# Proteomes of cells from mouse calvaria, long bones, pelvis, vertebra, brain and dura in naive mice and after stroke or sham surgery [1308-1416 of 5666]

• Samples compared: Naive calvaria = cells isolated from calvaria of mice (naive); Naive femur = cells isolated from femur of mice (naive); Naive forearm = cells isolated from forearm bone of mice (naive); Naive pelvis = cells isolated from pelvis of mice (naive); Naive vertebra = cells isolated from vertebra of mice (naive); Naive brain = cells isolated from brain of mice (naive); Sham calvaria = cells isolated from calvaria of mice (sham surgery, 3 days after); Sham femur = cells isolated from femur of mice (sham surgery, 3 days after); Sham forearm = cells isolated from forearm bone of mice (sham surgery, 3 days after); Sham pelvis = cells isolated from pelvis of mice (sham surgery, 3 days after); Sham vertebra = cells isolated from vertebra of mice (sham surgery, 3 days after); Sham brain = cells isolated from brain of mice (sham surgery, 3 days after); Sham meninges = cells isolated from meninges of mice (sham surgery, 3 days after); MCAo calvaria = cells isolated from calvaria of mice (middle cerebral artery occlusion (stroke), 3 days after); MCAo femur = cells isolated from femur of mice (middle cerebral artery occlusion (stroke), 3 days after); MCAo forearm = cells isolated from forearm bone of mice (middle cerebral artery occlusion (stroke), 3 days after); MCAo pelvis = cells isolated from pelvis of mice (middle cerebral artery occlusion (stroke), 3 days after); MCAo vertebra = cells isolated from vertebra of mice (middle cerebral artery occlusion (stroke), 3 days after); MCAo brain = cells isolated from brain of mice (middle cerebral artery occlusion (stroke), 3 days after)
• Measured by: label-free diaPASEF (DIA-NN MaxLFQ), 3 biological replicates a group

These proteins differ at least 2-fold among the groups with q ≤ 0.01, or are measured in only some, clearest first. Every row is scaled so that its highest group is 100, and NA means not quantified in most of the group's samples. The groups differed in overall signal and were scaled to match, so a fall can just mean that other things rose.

gene name	accession	protein name	Naive calvaria	Naive femur	Naive forearm	Naive pelvis	Naive vertebra	Naive brain	Sham calvaria	Sham femur	Sham forearm	Sham pelvis	Sham vertebra	Sham brain	Sham meninges	MCAo calvaria	MCAo femur	MCAo forearm	MCAo pelvis	MCAo vertebra	MCAo brain
Ahsg	P29699	Alpha-2-HS-glycoprotein	46	9	16	12	19	20	100	10	16	16	19	26	67	72	13	16	16	51	16
Uchl5	Q9WUP7	Ubiquitin carboxyl-terminal hydrolase isozyme L5	63	85	78	85	68	33	44	85	79	78	55	19	20	78	87	100	92	76	48
Vsir	Q9D659	V-type immunoglobulin domain-containing suppressor of T-cell activation	24	44	41	37	30	NA	100	52	65	74	68	NA	NA	28	39	41	45	29	NA
Pycard	Q9EPB4	Apoptosis-associated speck-like protein containing a CARD	58	94	86	88	80	NA	52	82	100	96	72	15	17	88	81	87	82	64	19
Stx16	Q8BVI5	Syntaxin-16	16	23	21	26	21	52	NA	14	12	17	19	78	NA	NA	NA	13	11	14	100
Wwc2	Q6NXJ0	Protein WWC2	NA	NA	NA	NA	NA	100	NA	8	NA	NA	22	NA	14	NA	6	4	NA	NA	28
Gen1	Q8BMI4	Flap endonuclease GEN homolog 1	NA	NA	NA	NA	NA	NA	NA	4	8	NA	8	100	NA	NA	NA	NA	NA	NA	52
Gnpnat1	Q9JK38	Glucosamine 6-phosphate N-acetyltransferase	32	33	43	33	26	NA	NA	19	13	26	18	NA	40	57	100	47	46	28	8
Irgm1	Q60766	Immunity-related GTPase family M protein 1	64	50	45	48	67	33	100	32	35	36	40	34	65	34	27	38	46	54	19
Slc4a4	O88343	Electrogenic sodium bicarbonate cotransporter 1	NA	NA	NA	NA	10	100	NA	NA	NA	NA	15	75	14	NA	NA	NA	NA	4	96
Sycp1	Q62209	Synaptonemal complex protein 1	8	NA	NA	NA	NA	100	NA	NA	NA	NA	NA	67	NA	7	NA	NA	NA	NA	40
Selenop	P70274	Selenoprotein P	78	13	18	21	30	19	91	20	18	26	18	15	100	78	NA	17	19	26	NA
Rogdi	Q3TDK6	Protein rogdi homolog	NA	NA	NA	NA	NA	96	NA	NA	7	NA	13	100	NA	NA	NA	7	NA	NA	66
Bccip	Q9CWI3	BRCA2 and CDKN1A-interacting protein	55	97	93	85	87	NA	NA	71	70	75	61	NA	NA	64	100	74	57	68	12
Il1rap	Q61730	Interleukin-1 receptor accessory protein	68	13	13	19	22	18	79	25	17	21	13	19	81	100	21	16	28	38	12
Rps28	P62858	Small ribosomal subunit protein eS28	48	100	75	94	75	11	43	96	73	80	52	19	30	49	16	75	58	40	24
Apip	Q9WVQ5	Methylthioribulose-1-phosphate dehydratase	100	79	96	96	82	34	74	67	62	67	65	29	52	82	45	74	77	61	24
Abcb1b/Abcb1a	P06795	ATP-dependent translocase ABCB1	NA	NA	NA	NA	11	15	NA	NA	NA	NA	12	8	100	NA	NA	NA	NA	13	7
Tfrc	Q62351	Transferrin receptor protein 1	100	95	96	100	91	28	47	72	63	66	62	26	NA	53	73	70	70	52	23
Coa6	Q8BGD8	Cytochrome c oxidase assembly factor 6 homolog	NA	11	13	12	14	30	NA	18	20	25	21	71	NA	NA	9	19	18	17	100
Trim32	Q8CH72	E3 ubiquitin-protein ligase TRIM32	17	21	16	NA	NA	22	48	20	19	17	13	16	100	38	14	8	NA	13	22
Stmn2	P55821	Stathmin-2	13	45	28	34	22	19	NA	62	50	38	44	100	NA	18	13	35	22	12	73
Ell	O08856	RNA polymerase II elongation factor ELL	NA	9	11	10	8	14	NA	10	12	9	8	100	NA	NA	15	8	9	8	NA
Sf3a3	Q9D554	Splicing factor 3A subunit 3	56	92	76	80	59	14	52	79	79	74	61	13	42	50	100	81	75	58	26
Rhog	P84096	Rho-related GTP-binding protein RhoG	63	67	74	70	65	18	68	95	85	65	74	27	18	76	79	96	100	76	34
Eif3k	Q9DBZ5	Eukaryotic translation initiation factor 3 subunit K	76	63	74	62	54	23	77	80	89	76	62	20	28	75	100	73	88	73	36
Rad23b	P54728	UV excision repair protein RAD23 homolog B	18	40	33	35	28	49	17	45	37	38	27	77	11	31	32	41	33	23	100
Kcna2	P63141	Potassium voltage-gated channel subfamily A member 2	NA	NA	NA	NA	NA	52	NA	NA	NA	NA	7	100	NA	NA	NA	NA	NA	NA	70
Caskin1	Q6P9K8	Caskin-1	NA	10	7	NA	NA	48	NA	NA	NA	NA	9	73	NA	NA	NA	NA	NA	NA	100
Aimp2	Q8R010	Aminoacyl tRNA synthase complex-interacting multifunctional protein 2	23	20	30	23	21	12	36	27	33	29	33	11	14	34	100	33	33	41	15
Fam162a	Q9D6U8	Protein FAM162A	14	18	22	17	39	44	20	17	23	25	55	50	42	9	52	15	19	28	100
Vps26b	Q8C0E2	Vacuolar protein sorting-associated protein 26B	42	23	25	25	23	100	26	25	22	17	23	62	26	30	32	21	23	17	60
Pld3	O35405	5'-3' exonuclease PLD3	41	68	58	55	56	100	20	42	29	49	30	56	26	29	32	38	34	27	57
Amy1	P00687	Alpha-amylase 1	60	8	11	12	12	11	100	NA	7	8	6	NA	69	50	52	13	19	30	NA
Rasgrp2	Q9QUG9	RAS guanyl-releasing protein 2	85	79	100	72	74	25	76	88	93	91	75	38	NA	66	88	100	91	76	18
Nop58	Q6DFW4	Nucleolar protein 58	85	55	75	73	62	22	73	74	80	75	73	43	100	70	78	62	86	82	17
Ptgds	O09114	Prostaglandin-H2 D-isomerase	31	NA	6	NA	12	16	29	NA	NA	NA	8	100	65	NA	NA	NA	NA	10	27
Xkr4	Q5GH67	XK-related protein 4	NA	NA	13	9	NA	79	NA	NA	NA	NA	8	100	NA	NA	NA	NA	10	NA	77
Csnk1g2/Csnk1g3	Q8BVP5	Casein kinase I isoform gamma-2	19	13	18	13	21	100	NA	13	23	23	23	80	NA	NA	15	11	16	NA	36
Cacnb3	P54285	Voltage-dependent L-type calcium channel subunit beta-3	NA	NA	NA	NA	17	81	NA	NA	NA	NA	8	81	NA	NA	NA	NA	NA	36	100
Pcbp3/Pcbp1/Pcbp2	P57722	Poly(rC)-binding protein 3	34	43	41	39	36	14	36	52	61	47	50	29	13	40	88	100	86	42	37
Actr1a/Actr1b	P61164	Alpha-centractin	29	25	29	22	24	96	28	27	30	26	30	72	31	35	34	31	32	28	100
Vamp8	O70404	Vesicle-associated membrane protein 8	32	74	55	62	44	NA	50	81	100	80	78	NA	18	30	21	62	46	30	NA
Rbl2	Q64700	Retinoblastoma-like protein 2	NA	13	14	NA	12	50	NA	15	13	12	11	100	NA	NA	NA	11	15	NA	56
Pik3ap1	Q9EQ32	Phosphoinositide 3-kinase adapter protein 1	54	79	79	73	67	22	54	91	100	85	67	59	17	100	45	72	76	49	30
Timm44	O35857	Mitochondrial import inner membrane translocase subunit TIM44	33	53	43	50	73	61	21	49	44	51	64	100	35	24	37	52	44	49	95
Adcy9	P51830	Adenylate cyclase type 9	NA	30	17	29	17	45	NA	12	NA	NA	10	40	100	NA	12	18	NA	NA	33
H2bc9/H2bc4	Q64478	Histone H2B type 1-H	74	41	47	82	66	14	61	8	10	12	17	10	12	50	100	84	73	75	19
Sf3b5	Q923D4	Splicing factor 3B subunit 5	42	75	66	71	54	13	58	73	100	83	75	22	60	39	79	73	70	58	22
Akt3	Q9WUA6	RAC-gamma serine/threonine-protein kinase	NA	12	12	NA	NA	100	NA	12	11	NA	7	86	NA	NA	32	NA	NA	NA	51
Thrap3	Q569Z6	Thyroid hormone receptor-associated protein 3	41	75	68	70	49	16	56	89	100	74	69	39	64	51	72	72	62	45	37
Nup210	Q9QY81	Nuclear pore membrane glycoprotein 210	100	66	74	71	72	28	76	56	53	55	55	24	40	92	53	60	84	68	21
Pafah1b3	Q61205	Platelet-activating factor acetylhydrolase IB subunit alpha1	69	84	100	79	71	39	21	33	33	37	25	47	16	29	89	43	39	30	65
Txn	P10639	Thioredoxin	49	72	78	67	61	26	36	77	74	63	58	20	18	61	51	100	79	45	46
Nol3	Q9D1X0	Nucleolar protein 3	NA	NA	NA	NA	21	70	NA	NA	NA	6	9	81	NA	NA	NA	19	NA	30	100
Itm2c	Q91VK4	Integral membrane protein 2C	NA	NA	NA	NA	NA	90	NA	NA	NA	NA	9	85	NA	NA	NA	NA	NA	NA	100
Agap3	Q8VHH5	Arf-GAP with GTPase, ANK repeat and PH domain-containing protein 3	NA	NA	NA	NA	NA	100	NA	NA	NA	NA	7	81	NA	NA	27	NA	15	NA	89
Gng7	Q61016	Guanine nucleotide-binding protein G(I)/G(S)/G(O) subunit gamma-7	NA	NA	NA	NA	NA	50	NA	NA	NA	NA	3	39	NA	NA	NA	NA	NA	NA	100
Cbx5	Q61686	Chromobox protein homolog 5	62	84	68	80	60	20	77	100	93	87	67	28	62	57	56	82	67	57	34
Cyb5r3	Q9DCN2	NADH-cytochrome b5 reductase 3	55	58	62	63	100	91	36	59	58	56	91	87	89	23	37	56	52	72	66
Derpc	P0CG14	Decreased expression in renal and prostate cancer protein	34	100	99	80	57	NA	NA	92	85	82	44	NA	NA	32	60	57	59	32	13
Mgst3	Q9CPU4	Glutathione S-transferase 3, mitochondrial	26	15	17	18	43	100	33	15	17	14	36	54	NA	NA	40	10	10	34	53
Api5	O35841	Apoptosis inhibitor 5	84	84	87	78	68	NA	81	99	100	80	70	NA	90	70	89	84	86	67	10
Vps13b	Q80TY5	Intermembrane lipid transfer protein VPS13B	7	7	11	10	50	23	NA	5	NA	9	31	22	NA	NA	21	23	17	100	13
H2ac20/H2aj	Q64523	Histone H2A type 2-C	36	74	57	59	49	12	36	61	70	63	60	38	45	63	100	56	57	59	12
Atpaf1	Q811I0	ATP synthase mitochondrial F1 complex assembly factor 1	19	16	17	20	41	100	NA	16	19	18	39	74	NA	NA	31	18	16	38	69
Dhx15	O35286	ATP-dependent RNA helicase DHX15	100	63	72	67	56	32	62	75	71	68	63	22	69	86	52	76	77	74	18
Uap1l1	Q3TW96	UDP-N-acetylhexosamine pyrophosphorylase-like protein 1	84	85	93	85	79	33	60	68	77	69	72	23	69	82	100	88	98	86	30
Tcap	O70548	Telethonin	NA	NA	12	NA	63	NA	NA	NA	13	14	54	NA	NA	NA	NA	20	9	100	NA
Rtn2	O70622	Reticulon-2	NA	NA	NA	NA	100	6	NA	NA	9	11	36	NA	NA	NA	NA	NA	NA	32	9
Ero1a	Q8R180	ERO1-like protein alpha	58	68	72	75	72	27	75	83	89	98	100	27	49	67	98	79	99	80	25
Dazap1	Q9JII5	DAZ-associated protein 1	66	60	87	77	73	13	51	48	65	55	58	20	32	80	47	87	100	80	20
Cyrib	Q921M7	CYFIP-related Rac1 interactor B	70	80	92	84	73	81	74	98	86	100	86	85	18	62	94	87	89	79	78
Slc12a5	Q91V14	Solute carrier family 12 member 5	NA	NA	NA	NA	NA	100	NA	NA	NA	NA	5	53	12	NA	NA	NA	NA	NA	45
Poldip3	Q8BG81	Polymerase delta-interacting protein 3	83	100	89	92	80	16	59	89	99	81	69	NA	32	71	86	93	88	57	21
Nop2	Q922K7	28S rRNA (cytosine-C(5))-methyltransferase	53	67	68	75	62	85	NA	100	81	95	63	NA	NA	42	79	82	75	77	11
Xpr1	Q9Z0U0	Solute carrier family 53 member 1	NA	14	16	13	14	49	NA	15	14	NA	17	100	NA	NA	70	10	26	NA	NA
Grcc10	O35127	Protein C10	14	28	22	23	17	58	NA	17	15	21	15	52	NA	NA	9	18	18	20	100
Pabpc1l	A2A5N3	Polyadenylate-binding protein 1-like	NA	NA	18	12	NA	100	NA	NA	NA	NA	NA	41	NA	NA	78	NA	NA	NA	94
Csnk2a2	O54833	Casein kinase II subunit alpha'	41	27	28	29	34	100	29	31	48	36	33	59	NA	58	16	30	34	29	71
Wdr5	P61965	WD repeat-containing protein 5	64	42	54	51	46	14	56	40	41	29	36	NA	66	75	100	41	43	53	17
Gapdh	P16858	Glyceraldehyde-3-phosphate dehydrogenase	30	27	38	35	56	100	37	41	50	56	66	42	21	32	27	38	43	63	76
Rpl31	P62900	Large ribosomal subunit protein eL31	87	68	68	79	65	19	55	100	94	83	88	36	54	60	49	71	59	77	21
Brd7	O88665	Bromodomain-containing protein 7	49	73	69	62	65	NA	43	93	100	84	57	13	38	42	96	56	58	42	NA
Irgq	Q8VIM9	Immunity-related GTPase family Q protein	NA	20	18	22	22	65	NA	22	17	22	15	69	NA	NA	26	20	11	23	100
Phb1	P67778	Prohibitin 1	30	37	35	37	59	66	25	34	28	34	52	80	35	35	16	40	43	45	100
Abcf1	Q6P542	ATP-binding cassette sub-family F member 1	93	87	93	94	89	30	73	84	75	85	71	23	NA	83	85	100	95	86	25
Kmt2d	Q6PDK2	Histone-lysine N-methyltransferase 2D	59	66	50	53	49	20	100	71	81	67	70	34	42	51	27	65	58	47	15
Arglu1	Q3UL36	Arginine and glutamate-rich protein 1	30	87	65	72	48	12	19	80	100	75	79	42	28	28	34	77	39	44	20
Gabarapl2	P60521	Gamma-aminobutyric acid receptor-associated protein-like 2	39	45	42	43	38	72	NA	33	27	27	25	81	15	31	39	33	36	28	100
Mul1	Q8VCM5	Mitochondrial ubiquitin ligase activator of NFKB 1	NA	NA	NA	NA	35	87	NA	NA	NA	NA	4	100	NA	NA	NA	NA	NA	NA	82
Mbnl2/Mbnl1	Q8C181	Muscleblind-like protein 2	78	88	71	80	71	17	64	100	81	83	56	NA	74	89	57	81	67	66	19
Mpp2	Q9WV34	MAGUK p55 subfamily member 2	NA	NA	NA	NA	NA	100	NA	NA	NA	NA	8	99	NA	NA	NA	NA	NA	NA	78
Ank2	Q8C8R3	Ankyrin-2	NA	13	46	NA	11	77	NA	5	16	9	8	79	24	NA	100	NA	NA	17	82
Them4	Q3UUI3	Acyl-coenzyme A thioesterase THEM4	NA	NA	NA	NA	11	100	NA	NA	NA	NA	10	42	NA	NA	NA	NA	NA	9	61
Jpt2	Q6PGH2	Jupiter microtubule associated homolog 2	35	81	71	75	54	NA	51	80	100	65	53	12	NA	30	33	49	44	28	NA
Memo1	Q91VH6	Protein MEMO1	50	71	86	74	60	16	40	76	61	66	53	36	23	81	100	94	53	50	27
Nop53	Q8BK35	Ribosome biogenesis protein NOP53	26	16	19	16	66	100	NA	40	14	23	32	27	NA	NA	13	23	15	50	62
Psd2	Q6P1I6	PH and SEC7 domain-containing protein 2	57	11	15	12	16	61	100	NA	10	NA	NA	NA	73	53	11	NA	12	18	7
Nectin1	Q9JKF6	Nectin-1	NA	NA	NA	NA	NA	31	NA	5	NA	NA	10	74	NA	NA	NA	NA	NA	NA	100
Iars1	Q8BU30	Isoleucine--tRNA ligase, cytoplasmic	100	72	82	72	80	44	67	75	71	67	75	27	30	73	66	67	83	83	24
Arf5	P84084	ADP-ribosylation factor 5	37	36	29	32	31	52	35	39	29	25	35	100	11	39	37	44	45	38	70
Srpk1	O70551	SRSF protein kinase 1	23	16	19	15	22	10	33	22	21	20	20	10	NA	NA	100	22	22	18	9
Cmtm4	Q8CJ61	CKLF-like MARVEL transmembrane domain-containing protein 4	NA	NA	NA	NA	NA	67	NA	NA	NA	NA	8	100	NA	NA	NA	NA	NA	NA	97
Myo18a	Q9JMH9	Unconventional myosin-XVIIIa	41	53	41	47	42	84	45	49	47	45	44	100	21	34	38	45	39	37	94
Hycc2	Q8C729	Hyccin 2	NA	NA	NA	NA	NA	84	NA	15	10	NA	NA	88	NA	NA	NA	NA	NA	NA	100
Lancl1	O89112	Glutathione S-transferase LANCL1	29	NA	17	20	19	100	NA	17	13	17	22	100	29	NA	NA	18	20	27	65
Ndrg4	Q8BTG7	Protein NDRG4	NA	NA	NA	NA	NA	75	NA	NA	NA	NA	9	100	NA	NA	NA	NA	NA	NA	95
Rps11	P62281	Small ribosomal subunit protein uS17	100	63	65	74	71	30	82	67	64	56	60	47	70	77	88	75	75	96	21